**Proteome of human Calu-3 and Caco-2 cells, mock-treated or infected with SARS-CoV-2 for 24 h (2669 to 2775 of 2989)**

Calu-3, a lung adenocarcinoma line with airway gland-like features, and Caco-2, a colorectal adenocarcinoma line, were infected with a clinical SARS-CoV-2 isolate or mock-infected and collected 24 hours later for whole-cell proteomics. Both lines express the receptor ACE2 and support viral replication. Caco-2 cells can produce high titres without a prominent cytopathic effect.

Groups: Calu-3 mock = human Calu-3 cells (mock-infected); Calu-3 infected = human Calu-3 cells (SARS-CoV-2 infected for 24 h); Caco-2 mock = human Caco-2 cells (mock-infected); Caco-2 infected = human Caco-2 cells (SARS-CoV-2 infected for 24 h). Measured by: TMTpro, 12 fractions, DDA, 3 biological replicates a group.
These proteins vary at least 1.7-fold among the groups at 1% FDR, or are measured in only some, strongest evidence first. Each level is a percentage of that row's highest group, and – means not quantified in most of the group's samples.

gene name	name	Calu-3 mock	Calu-3 infected	Caco-2 mock	Caco-2 infected
KANSL3	KAT8 regulatory NSL complex subunit 3	100	69	65	57
TBL1X	F-box-like/WD repeat-containing protein TBL1X	58	51	94	100
GMIP	GEM-interacting protein	53	100	61	58
TUBB3	Tubulin beta-3 chain	54	100	87	95
RPS20	Small ribosomal subunit protein uS10	55	71	100	98
EMC8	ER membrane protein complex subunit 8	100	75	57	59
TIMM17A	Mitochondrial import inner membrane translocase subunit Tim17-A	100	55	81	74
SCD5	Stearoyl-CoA desaturase 5	100	82	56	58
EIF3K	Eukaryotic translation initiation factor 3 subunit K	57	68	97	100
ALPG	Alkaline phosphatase, germ cell type	62	56	100	79
SLC25A33	Solute carrier family 25 member 33	100	54	69	57
TLE1	Transducin-like enhancer protein 1	100	70	53	52
ZFAND6	AN1-type zinc finger protein 6	55	50	100	73
CASP8	Caspase-8	58	100	74	75
CCDC9	Coiled-coil domain-containing protein 9	57	81	100	100
ITFG2	KICSTOR complex protein ITFG2	55	61	100	93
CHCHD1	Small ribosomal subunit protein mS37	83	100	50	53
AASS	Alpha-aminoadipic semialdehyde synthase, mitochondrial	100	84	57	61
PHF2	Lysine-specific demethylase PHF2	100	75	58	52
UBA1	Ubiquitin-like modifier-activating enzyme 1	57	100	69	66
RPS2	Small ribosomal subunit protein uS5	53	69	100	92
VMP1	Vacuole membrane protein 1	100	84	57	58
ENTPD5	Nucleoside diphosphate phosphatase ENTPD5	100	95	58	54
SLC1A1	Excitatory amino acid transporter 3	100	83	55	64
CTSA	Lysosomal protective protein	100	57	77	84
NEK6	Serine/threonine-protein kinase Nek6	55	55	94	100
COQ5	2-methoxy-6-polyprenyl-1,4-benzoquinol methylase, mitochondrial	100	83	50	53
NOL12	Nucleolar protein 12	100	83	57	59
RCC2	Protein RCC2	53	100	96	94
CDK13	Cyclin-dependent kinase 13	100	85	53	60
S100A10	Protein S100-A10	100	89	54	51
MAP2K7	Dual specificity mitogen-activated protein kinase kinase 7	55	66	100	97
BAG3	BAG family molecular chaperone regulator 3	57	63	92	100
OIP5	Protein Mis18-beta	59	53	100	95
ETNK1	Ethanolamine kinase 1	64	55	97	100
MAP7D1	MAP7 domain-containing protein 1	69	100	58	57
DDX39A	ATP-dependent RNA helicase DDX39A	48	64	91	100
ITPR2	Inositol 1,4,5-trisphosphate-gated calcium channel ITPR2	53	56	99	100
RPS17	Small ribosomal subunit protein eS17	55	67	100	97
CD109	CD109 antigen	100	79	56	54
STAT6	Signal transducer and activator of transcription 6	69	100	59	57
ZNF706	Zinc finger protein 706	51	52	77	100
OGFOD1	Prolyl 3-hydroxylase OGFOD1	54	78	100	98
TSC22D2	TSC22 domain family protein 2	57	89	92	100
NOTCH1	Neurogenic locus notch homolog protein 1	100	78	55	57
DCTPP1	dCTP pyrophosphatase 1	55	100	57	61
TRAPPC3	Trafficking protein particle complex subunit 3	55	81	100	93
ACHE	Acetylcholinesterase	55	56	97	100
STBD1	Starch-binding domain-containing protein 1	100	78	53	64
DNPEP	Aspartyl aminopeptidase	57	71	87	100
NHP2	H/ACA ribonucleoprotein complex subunit 2	100	78	53	63
HECTD3	E3 ubiquitin-protein ligase HECTD3	56	86	97	100
POMGNT2	Protein O-linked-mannose beta-1,4-N-acetylglucosaminyltransferase 2	100	94	68	55
RPS29	Small ribosomal subunit protein uS14	56	71	96	100
P4HTM	Transmembrane prolyl 4-hydroxylase	100	84	58	57
RTN3	Reticulon-3	100	83	56	58
TRIM32	E3 ubiquitin-protein ligase TRIM32	56	55	100	82
DAXX	Death domain-associated protein 6	100	92	57	72
WIPI2	WD repeat domain phosphoinositide-interacting protein 2	50	80	94	100
ABHD14B	Putative protein-lysine deacylase ABHD14B	56	100	89	99
ARV1	Protein ARV1	100	82	58	50
FHL2	Four and a half LIM domains protein 2	56	92	100	97
EXOSC1	Exosome complex component CSL4	65	54	82	100
UXT	Protein UXT	100	78	38	46
GEMIN8	Gem-associated protein 8	57	72	85	100
FZD6	Frizzled-6	100	75	59	57
NCLN	BOS complex subunit NCLN	100	87	55	56
LSM1	U6 snRNA-associated Sm-like protein LSm1	55	100	67	72
SUOX	Sulfite oxidase, mitochondrial	75	56	96	100
RPS25	Small ribosomal subunit protein eS25	54	69	100	93
OSBPL1A	Oxysterol-binding protein-related protein 1	77	100	53	62
CLN6	Ceroid-lipofuscinosis neuronal protein 6	100	84	57	63
BLOC1S3	Biogenesis of lysosome-related organelles complex 1 subunit 3	56	65	94	100
GIT2	ARF GTPase-activating protein GIT2	57	68	100	91
CHMP4B	Charged multivesicular body protein 4b	57	84	100	92
CYRIB	CYFIP-related Rac1 interactor B	55	100	63	67
NBR1	Next to BRCA1 gene 1 protein	100	38	80	98
TSPAN14	Tetraspanin-14	100	93	60	54
POC1A	POC1 centriolar protein homolog A	61	56	100	96
EEF1D	Elongation factor 1-delta	56	100	86	91
ALAD	Delta-aminolevulinic acid dehydratase	42	55	100	97
UBE2B	Ubiquitin-conjugating enzyme E2 B	51	71	100	100
TECPR2	Tectonin beta-propeller repeat-containing protein 2	63	100	57	55
EFR3B	Protein EFR3 homolog B	48	52	94	100
DCAKD	Dephospho-CoA kinase domain-containing protein	100	78	56	58
RAD9A	Cell cycle checkpoint control protein RAD9A	57	71	92	100
LRP1	Prolow-density lipoprotein receptor-related protein 1	63	56	100	93
MRPL32	Large ribosomal subunit protein bL32m	100	81	56	65
AMOT	Angiomotin	60	57	100	82
PIK3CB	Phosphatidylinositol 4,5-bisphosphate 3-kinase catalytic subunit beta isoform	57	92	100	99
NDUFA8	NADH dehydrogenase [ubiquinone] 1 alpha subcomplex subunit 8	100	81	57	60
TLCD1	TLC domain-containing protein 1	98	100	63	56
RHBDD2	Rhomboid domain-containing protein 2	100	73	58	56
ANKS4B	Ankyrin repeat and SAM domain-containing protein 4B	52	63	100	99
DDX60	Probable ATP-dependent RNA helicase DDX60	69	100	54	59
SIMC1	SUMO-interacting motif-containing protein 1	51	76	100	95
MTX3	Metaxin-3	100	89	55	60
RBM4B	RNA-binding protein 4B	65	54	94	100
GNPTG	N-acetylglucosamine-1-phosphotransferase subunit gamma	100	61	53	56
FLII	Protein flightless-1 homolog	63	100	59	57
NDUFB8	NADH dehydrogenase [ubiquinone] 1 beta subcomplex subunit 8, mitochondrial	100	77	53	56
UBE2I	SUMO-conjugating enzyme UBC9	57	99	100	96
NTAN1	Protein N-terminal asparagine amidohydrolase	53	96	100	82
HMCES	Abasic site processing protein HMCES	57	63	100	91
SEC61A1	Protein transport protein Sec61 subunit alpha isoform 1	100	69	57	61
RPS6KA4	Ribosomal protein S6 kinase alpha-4	56	74	100	97
HAUS2	HAUS augmin-like complex subunit 2	49	80	93	100